Phosphorylation sites in Marchantia polymorpha Tak-1 plants over a blue light time course with or without DCMU (1 to 81 of 163)

Marchantia polymorpha Tak-1 plants were exposed to blue light for 0, 10 or 30 minutes, either without inhibitor or after treatment with DCMU, and phosphopeptides were enriched and measured. DCMU blocks electron transfer out of photosystem II and so shuts down photosynthetic electron transport. Phosphorylation changes that follow blue light only without DCMU therefore point to signals that depend on photosynthesis, while changes seen in both series more likely come directly from blue light perception.

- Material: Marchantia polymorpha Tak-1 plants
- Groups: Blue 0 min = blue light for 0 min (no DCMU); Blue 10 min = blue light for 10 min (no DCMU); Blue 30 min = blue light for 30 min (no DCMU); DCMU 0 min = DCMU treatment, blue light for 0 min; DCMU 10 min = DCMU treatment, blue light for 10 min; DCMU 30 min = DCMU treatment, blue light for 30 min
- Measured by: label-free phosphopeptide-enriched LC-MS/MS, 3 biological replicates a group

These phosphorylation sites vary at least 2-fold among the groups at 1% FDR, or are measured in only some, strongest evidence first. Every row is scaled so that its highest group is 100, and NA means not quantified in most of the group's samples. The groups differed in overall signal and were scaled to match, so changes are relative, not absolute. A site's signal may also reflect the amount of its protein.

- Mapoly0133s0008.1[KOG0610]Putativeserine S525, Mapoly0133s0008.1  Blue 0 min = 2, Blue 10 min = 100, Blue 30 min = 49, DCMU 0 min = NA, DCMU 10 min = 49, DCMU 30 min = 30
- Mapoly0133s0008.1[KOG0610]Putativeserine S34, Mapoly0133s0008.1  Blue 0 min = 2, Blue 10 min = 40, Blue 30 min = 33, DCMU 0 min = 2, DCMU 10 min = 100, DCMU 30 min = 69
- Mapoly0051s0008.1[GO:0003723]RNAbinding S243, Mapoly0051s0008.1  Blue 0 min = 58, Blue 10 min = 14, Blue 30 min = 3, DCMU 0 min = 90, DCMU 10 min = 79, DCMU 30 min = 100
- Mapoly0100s0039.1[GO:0019901]proteinkina S251, Mapoly0100s0039.1  Blue 0 min = 4, Blue 10 min = 100, Blue 30 min = 75, DCMU 0 min = NA, DCMU 10 min = 78, DCMU 30 min = 77
- Mapoly0133s0008.1[KOG0610]Putativeserine S526, Mapoly0133s0008.1  Blue 0 min = 2, Blue 10 min = 100, Blue 30 min = 43, DCMU 0 min = NA, DCMU 10 min = 49, DCMU 30 min = 30
- Mapoly0085s0031.1[KOG0431]Auxilin-likepr S707, Mapoly0085s0031.1  Blue 0 min = 80, Blue 10 min = 29, Blue 30 min = 7, DCMU 0 min = 100, DCMU 10 min = 81, DCMU 30 min = 84
- Mapoly0003s0056.1[PF02358]Trehalose-phos S861, Mapoly0003s0056.1  Blue 0 min = 100, Blue 10 min = 29, Blue 30 min = 7, DCMU 0 min = 70, DCMU 10 min = 55, DCMU 30 min = 41
- Mapoly0080s0002.1[3.6.3.6]Proton-exporti T887, Mapoly0080s0002.1 [3.6.3.6] Proton-exporting ATPase.  Blue 0 min = 10, Blue 10 min = 100, Blue 30 min = 93, DCMU 0 min = 11, DCMU 10 min = 14, DCMU 30 min = 6
- Mapoly0002s0337.1[GO:0016020]membrane T856, Mapoly0002s0337.1  Blue 0 min = 12, Blue 10 min = 66, Blue 30 min = 100, DCMU 0 min = 12, DCMU 10 min = 54, DCMU 30 min = 87
- Mapoly0154s0018.1[PF13460]NADH(P)-bindin T533, Mapoly0154s0018.1  Blue 0 min = 53, Blue 10 min = 75, Blue 30 min = 100, DCMU 0 min = 22, DCMU 10 min = 11, DCMU 30 min = 7
- Mapoly0002s0337.1[GO:0016020]membrane T860, Mapoly0002s0337.1  Blue 0 min = 12, Blue 10 min = 66, Blue 30 min = 100, DCMU 0 min = 12, DCMU 10 min = NA, DCMU 30 min = 87
- Mapoly0165s0010.1[GO:0005524]ATPbinding S967, Mapoly0165s0010.1  Blue 0 min = 7, Blue 10 min = 100, Blue 30 min = 60, DCMU 0 min = NA, DCMU 10 min = 32, DCMU 30 min = 24
- Mapoly0070s0092.1[PTHR32278]FAMILYNOTNAM S291, Mapoly0070s0092.1  Blue 0 min = 10, Blue 10 min = 4, Blue 30 min = 18, DCMU 0 min = 24, DCMU 10 min = 98, DCMU 30 min = 100
- Mapoly0136s0015.1[PF00651]BTB/POZdomain S528, Mapoly0136s0015.1  Blue 0 min = NA, Blue 10 min = 17, Blue 30 min = 16, DCMU 0 min = 100, DCMU 10 min = 15, DCMU 30 min = 13
- Mapoly0039s0070.1[PF06825]Heatshockfacto S203, Mapoly0039s0070.1  Blue 0 min = 100, Blue 10 min = 13, Blue 30 min = 18, DCMU 0 min = 78, DCMU 10 min = 16, DCMU 30 min = 18
- Mapoly0120s0036.1[PTHR21574]UNCHARACTERI S234, Mapoly0120s0036.1  Blue 0 min = 63, Blue 10 min = 21, Blue 30 min = 8, DCMU 0 min = 48, DCMU 10 min = NA, DCMU 30 min = 100
- Mapoly0102s0016.1[GO:0055114]oxidation-r S76, Mapoly0102s0016.1  Blue 0 min = 100, Blue 10 min = 35, Blue 30 min = 13, DCMU 0 min = 77, DCMU 10 min = 67, DCMU 30 min = 58
- Mapoly0080s0002.1[3.6.3.6]Proton-exporti T953, Mapoly0080s0002.1 [3.6.3.6] Proton-exporting ATPase.  Blue 0 min = 12, Blue 10 min = 62, Blue 30 min = 100, DCMU 0 min = 14, DCMU 10 min = 14, DCMU 30 min = 15
- Mapoly0105s0017.1[PTHR10233:SF9]TRANSLAT S138, Mapoly0105s0017.1  Blue 0 min = 62, Blue 10 min = 20, Blue 30 min = 15, DCMU 0 min = 100, DCMU 10 min = 66, DCMU 30 min = 67
- Mapoly0139s0012.1[GO:0016020]membrane T42, Mapoly0139s0012.1  Blue 0 min = 6, Blue 10 min = 41, Blue 30 min = 100, DCMU 0 min = 9, DCMU 10 min = 5, DCMU 30 min = NA
- Mapoly0133s0008.1[KOG0610]Putativeserine S1111, Mapoly0133s0008.1  Blue 0 min = NA, Blue 10 min = 9, Blue 30 min = 29, DCMU 0 min = NA, DCMU 10 min = 100, DCMU 30 min = 99
- Mapoly0026s0021.1[KOG1303]Aminoacidtrans S87, Mapoly0026s0021.1  Blue 0 min = 100, Blue 10 min = 32, Blue 30 min = 10, DCMU 0 min = 82, DCMU 10 min = 45, DCMU 30 min = 47
- Mapoly0039s0070.1[PF06825]Heatshockfacto S139, Mapoly0039s0070.1  Blue 0 min = 100, Blue 10 min = 35, Blue 30 min = 35, DCMU 0 min = 45, DCMU 10 min = 16, DCMU 30 min = 11
- Mapoly0013s0150.1[PF07714]Proteintyrosin S1248, Mapoly0013s0150.1  Blue 0 min = 41, Blue 10 min = 100, Blue 30 min = 71, DCMU 0 min = 25, DCMU 10 min = 16, DCMU 30 min = 17
- Mapoly0056s0016.1[PTHR11359]AMPDEAMINASE S232, Mapoly0056s0016.1  Blue 0 min = 38, Blue 10 min = 33, Blue 30 min = 10, DCMU 0 min = 100, DCMU 10 min = 83, DCMU 30 min = 73
- Mapoly0202s0016.1 S113  Blue 0 min = 100, Blue 10 min = 47, Blue 30 min = 17, DCMU 0 min = 78, DCMU 10 min = 58, DCMU 30 min = 50
- Mapoly0081s0068.1 S2421  Blue 0 min = 13, Blue 10 min = 17, Blue 30 min = 19, DCMU 0 min = 52, DCMU 10 min = 100, DCMU 30 min = 75
- Mapoly0089s0056.1[3.6.3.6]Proton-exporti T956, Mapoly0089s0056.1 [3.6.3.6] Proton-exporting ATPase.  Blue 0 min = 6, Blue 10 min = 62, Blue 30 min = 100, DCMU 0 min = 15, DCMU 10 min = 30, DCMU 30 min = 12
- Mapoly0025s0092.1[PF10358]N-terminalC2in S387, Mapoly0025s0092.1  Blue 0 min = 18, Blue 10 min = 100, Blue 30 min = 48, DCMU 0 min = 16, DCMU 10 min = 47, DCMU 30 min = 48
- Mapoly0032s0130.1[3.1.4.11]Phosphoinosit S308, Mapoly0032s0130.1 [3.1.4.11] Phosphoinositide phospholipase C.  Blue 0 min = 17, Blue 10 min = 77, Blue 30 min = 96, DCMU 0 min = 26, DCMU 10 min = 78, DCMU 30 min = 100
- Mapoly0096s0068.1[PF04535]Domainofunknow S41, Mapoly0096s0068.1  Blue 0 min = 88, Blue 10 min = 100, Blue 30 min = 48, DCMU 0 min = 24, DCMU 10 min = 19, DCMU 30 min = 15
- Mapoly0096s0068.1[PF04535]Domainofunknow S45, Mapoly0096s0068.1  Blue 0 min = 88, Blue 10 min = 100, Blue 30 min = 61, DCMU 0 min = 30, DCMU 10 min = 19, DCMU 30 min = 15
- Mapoly0168s0012.1 S53  Blue 0 min = 9, Blue 10 min = 11, Blue 30 min = 31, DCMU 0 min = 12, DCMU 10 min = 67, DCMU 30 min = 100
- Mapoly0031s0102.1[KOG0144]RNA-bindingpro S740, Mapoly0031s0102.1  Blue 0 min = 21, Blue 10 min = 100, Blue 30 min = 83, DCMU 0 min = 14, DCMU 10 min = 20, DCMU 30 min = 29
- Mapoly0039s0070.1[PF06825]Heatshockfacto S22, Mapoly0039s0070.1  Blue 0 min = 100, Blue 10 min = 15, Blue 30 min = 20, DCMU 0 min = 41, DCMU 10 min = NA, DCMU 30 min = NA
- Mapoly0001s0164.1 S23  Blue 0 min = 69, Blue 10 min = 100, Blue 30 min = NA, DCMU 0 min = 32, DCMU 10 min = 15, DCMU 30 min = 19
- Mapoly0005s0158.1[PF07722]PeptidaseC26 T413, Mapoly0005s0158.1  Blue 0 min = 100, Blue 10 min = 43, Blue 30 min = 12, DCMU 0 min = 17, DCMU 10 min = 9, DCMU 30 min = 19
- Mapoly0104s0008.1 S472  Blue 0 min = 100, Blue 10 min = 17, Blue 30 min = NA, DCMU 0 min = 48, DCMU 10 min = NA, DCMU 30 min = 26
- Mapoly0065s0050.1[KOG0998]Synapticvesicl S1086, Mapoly0065s0050.1  Blue 0 min = 100, Blue 10 min = 88, Blue 30 min = 70, DCMU 0 min = 51, DCMU 10 min = NA, DCMU 30 min = 18
- Mapoly0074s0029.1[PTHR11772]ASPARAGINESY S215, Mapoly0074s0029.1  Blue 0 min = 100, Blue 10 min = 37, Blue 30 min = 14, DCMU 0 min = 33, DCMU 10 min = 16, DCMU 30 min = 13
- Mapoly0002s0337.1[GO:0016020]membrane S861, Mapoly0002s0337.1  Blue 0 min = NA, Blue 10 min = 100, Blue 30 min = 56, DCMU 0 min = NA, DCMU 10 min = 15, DCMU 30 min = 63
- Mapoly0003s0056.1[PF02358]Trehalose-phos S5, Mapoly0003s0056.1  Blue 0 min = 95, Blue 10 min = 23, Blue 30 min = 24, DCMU 0 min = 100, DCMU 10 min = 75, DCMU 30 min = 83
- Mapoly0007s0249.1[PTHR13516:SF0]SUBFAMIL S147, Mapoly0007s0249.1  Blue 0 min = 12, Blue 10 min = 16, Blue 30 min = 37, DCMU 0 min = 33, DCMU 10 min = 92, DCMU 30 min = 100
- Mapoly0133s0008.1[KOG0610]Putativeserine S74, Mapoly0133s0008.1  Blue 0 min = 13, Blue 10 min = 21, Blue 30 min = 15, DCMU 0 min = 30, DCMU 10 min = 100, DCMU 30 min = 82
- Mapoly0001s0164.1 T21  Blue 0 min = NA, Blue 10 min = NA, Blue 30 min = 100, DCMU 0 min = 23, DCMU 10 min = 15, DCMU 30 min = 22
- Mapoly0187s0004.1[KOG0533]RRMmotif-conta S207 and/or S209, Mapoly0187s0004.1  Blue 0 min = 100, Blue 10 min = 94, Blue 30 min = 61, DCMU 0 min = 30, DCMU 10 min = 19, DCMU 30 min = NA
- Mapoly0001s0328.1 S208  Blue 0 min = 61, Blue 10 min = 100, Blue 30 min = 89, DCMU 0 min = 19, DCMU 10 min = 72, DCMU 30 min = 46
- Mapoly0073s0073.1[PF03729]Shortrepeatofu S253, Mapoly0073s0073.1  Blue 0 min = 100, Blue 10 min = 100, Blue 30 min = 53, DCMU 0 min = 33, DCMU 10 min = 23, DCMU 30 min = 15
- Mapoly0081s0068.1 S2420  Blue 0 min = 15, Blue 10 min = 20, Blue 30 min = NA, DCMU 0 min = 73, DCMU 10 min = 100, DCMU 30 min = 88
- Mapoly0136s0015.1[PF00651]BTB/POZdomain S208, Mapoly0136s0015.1  Blue 0 min = 19, Blue 10 min = 100, Blue 30 min = 54, DCMU 0 min = NA, DCMU 10 min = 33, DCMU 30 min = NA
- Mapoly0059s0004.1 S73  Blue 0 min = 94, Blue 10 min = 100, Blue 30 min = 79, DCMU 0 min = 27, DCMU 10 min = 22, DCMU 30 min = 33
- Mapoly0040s0035.1[GO:0016020]membrane S887, Mapoly0040s0035.1  Blue 0 min = NA, Blue 10 min = 18, Blue 30 min = 31, DCMU 0 min = 17, DCMU 10 min = 71, DCMU 30 min = 100
- Mapoly0074s0029.1[PTHR11772]ASPARAGINESY S245, Mapoly0074s0029.1  Blue 0 min = 99, Blue 10 min = 44, Blue 30 min = 17, DCMU 0 min = 99, DCMU 10 min = 77, DCMU 30 min = 100
- Mapoly0122s0003.1[KOG1187]Serine/threoni S939, Mapoly0122s0003.1  Blue 0 min = 32, Blue 10 min = 25, Blue 30 min = 28, DCMU 0 min = 68, DCMU 10 min = 100, DCMU 30 min = 78
- Mapoly0101s0006.1[PF00072]Responseregula S439, Mapoly0101s0006.1  Blue 0 min = 64, Blue 10 min = 91, Blue 30 min = 100, DCMU 0 min = 28, DCMU 10 min = NA, DCMU 30 min = 22
- Mapoly0057s0054.1[PF05564]Dormancy/auxin S64, Mapoly0057s0054.1  Blue 0 min = 100, Blue 10 min = 86, Blue 30 min = 43, DCMU 0 min = 33, DCMU 10 min = 18, DCMU 30 min = 17
- Mapoly0152s0031.1 S210  Blue 0 min = 100, Blue 10 min = 87, Blue 30 min = 86, DCMU 0 min = 31, DCMU 10 min = 24, DCMU 30 min = NA
- Mapoly0028s0005.1[GO:0003993]acidphospha S3, Mapoly0028s0005.1  Blue 0 min = 29, Blue 10 min = NA, Blue 30 min = 16, DCMU 0 min = NA, DCMU 10 min = 100, DCMU 30 min = 66
- MapolyY_A0006.1[GO:0005524]ATPbinding S507, MapolyY_A0006.1  Blue 0 min = 74, Blue 10 min = 100, Blue 30 min = 68, DCMU 0 min = 51, DCMU 10 min = 29, DCMU 30 min = 23
- Mapoly0037s0014.1[GO:0005524]ATPbinding S690, Mapoly0037s0014.1  Blue 0 min = 76, Blue 10 min = 100, Blue 30 min = 76, DCMU 0 min = 34, DCMU 10 min = 31, DCMU 30 min = 21
- Mapoly0128s0020.1[2.4.1.15]Alpha S5, Mapoly0128s0020.1 [2.4.1.15] Alpha,alpha-trehalose-phosphate synthase (UDP-forming).  Blue 0 min = 72, Blue 10 min = 25, Blue 30 min = 31, DCMU 0 min = 100, DCMU 10 min = 85, DCMU 30 min = 91
- Mapoly0001s0164.1 S182  Blue 0 min = 100, Blue 10 min = 96, Blue 30 min = 66, DCMU 0 min = 40, DCMU 10 min = 24, DCMU 30 min = 20
- Mapoly0081s0068.1 S856  Blue 0 min = 28, Blue 10 min = 16, Blue 30 min = 18, DCMU 0 min = NA, DCMU 10 min = 100, DCMU 30 min = 44
- Mapoly0105s0055.1[PTHR11671]ATPSYNTHASES S275, Mapoly0105s0055.1  Blue 0 min = 16, Blue 10 min = 20, Blue 30 min = 17, DCMU 0 min = 37, DCMU 10 min = 100, DCMU 30 min = 65
- Mapoly0003s0171.1[GO:0005086]ARFguanyl-n T1591, Mapoly0003s0171.1  Blue 0 min = 22, Blue 10 min = 28, Blue 30 min = 40, DCMU 0 min = 94, DCMU 10 min = 99, DCMU 30 min = 100
- Mapoly0077s0063.1[GO:0016597]aminoacidbi S132, Mapoly0077s0063.1  Blue 0 min = 12, Blue 10 min = NA, Blue 30 min = 33, DCMU 0 min = 53, DCMU 10 min = 84, DCMU 30 min = 100
- Mapoly0116s0039.1[KOG0698]Serine/threoni S50, Mapoly0116s0039.1  Blue 0 min = 100, Blue 10 min = 38, Blue 30 min = 25, DCMU 0 min = 78, DCMU 10 min = 22, DCMU 30 min = NA
- Mapoly0001s0039.1[PF03914]CBF/Mak21famil S967, Mapoly0001s0039.1  Blue 0 min = 21, Blue 10 min = NA, Blue 30 min = 46, DCMU 0 min = 63, DCMU 10 min = 67, DCMU 30 min = 100
- Mapoly0113s0049.1[PTHR32091]FAMILYNOTNAM S631, Mapoly0113s0049.1  Blue 0 min = 21, Blue 10 min = 53, Blue 30 min = 100, DCMU 0 min = NA, DCMU 10 min = NA, DCMU 30 min = 28
- Mapoly0029s0022.1[PTHR23002]ZINCFINGERCC S189, Mapoly0029s0022.1  Blue 0 min = 16, Blue 10 min = 100, Blue 30 min = 93, DCMU 0 min = NA, DCMU 10 min = NA, DCMU 30 min = NA
- Mapoly0114s0021.1[KOG0446]Vacuolarsortin S874, Mapoly0114s0021.1  Blue 0 min = 80, Blue 10 min = 62, Blue 30 min = 100, DCMU 0 min = 26, DCMU 10 min = 24, DCMU 30 min = 22
- Mapoly0006s0294.1[PF04520]Senescenceregu S180, Mapoly0006s0294.1  Blue 0 min = NA, Blue 10 min = 100, Blue 30 min = 57, DCMU 0 min = 23, DCMU 10 min = 23, DCMU 30 min = 28
- Mapoly0050s0043.1[3.6.3.6]Proton-exporti T885, Mapoly0050s0043.1 [3.6.3.6] Proton-exporting ATPase.  Blue 0 min = 21, Blue 10 min = 27, Blue 30 min = 100, DCMU 0 min = 25, DCMU 10 min = 70, DCMU 30 min = 52
- Mapoly0113s0049.1[PTHR32091]FAMILYNOTNAM S625, Mapoly0113s0049.1  Blue 0 min = 24, Blue 10 min = 59, Blue 30 min = 100, DCMU 0 min = NA, DCMU 10 min = NA, DCMU 30 min = 32
- Mapoly0016s0016.1[PF07719]Tetratricopept S166, Mapoly0016s0016.1  Blue 0 min = 24, Blue 10 min = 25, Blue 30 min = 48, DCMU 0 min = 57, DCMU 10 min = 100, DCMU 30 min = 89
- Mapoly0009s0005.1[GO:0016020]membrane S8, Mapoly0009s0005.1  Blue 0 min = 100, Blue 10 min = 96, Blue 30 min = 66, DCMU 0 min = 36, DCMU 10 min = 41, DCMU 30 min = 26
- Mapoly0007s0056.1[GO:0006355]regulationo S308, Mapoly0007s0056.1  Blue 0 min = 100, Blue 10 min = 100, Blue 30 min = 80, DCMU 0 min = 46, DCMU 10 min = NA, DCMU 30 min = 25
- Mapoly0006s0227.1[PTHR12626:SF0]SUBFAMIL S31, Mapoly0006s0227.1  Blue 0 min = 100, Blue 10 min = 76, Blue 30 min = 71, DCMU 0 min = 50, DCMU 10 min = 33, DCMU 30 min = 22
- Mapoly0099s0039.1[GO:0033926]glycopeptid S68, Mapoly0099s0039.1  Blue 0 min = 83, Blue 10 min = 55, Blue 30 min = 100, DCMU 0 min = 32, DCMU 10 min = 21, DCMU 30 min = NA
- Mapoly0012s0111.1 S362  Blue 0 min = 100, Blue 10 min = 82, Blue 30 min = 78, DCMU 0 min = 24, DCMU 10 min = 21, DCMU 30 min = 23
- Mapoly0116s0051.1[PTHR19282]TETRASPANIN S229, Mapoly0116s0051.1  Blue 0 min = 100, Blue 10 min = 75, Blue 30 min = 86, DCMU 0 min = NA, DCMU 10 min = 24, DCMU 30 min = NA

Threonines near the C-terminal end of plasma membrane proton-exporting ATPases (T887, T953, T956) rise strongly at 10–30 minutes of blue light without DCMU but stay near baseline with it. This fits photosynthesis-dependent activation of the proton pump. In contrast, sites S525 and S526 of a putative serine/threonine kinase peak at 10 minutes without DCMU and are also clearly present at 10 minutes with it, though they were not measured at 0 minutes with DCMU. Two serines of a heat shock factor drop after light with or without the inhibitor.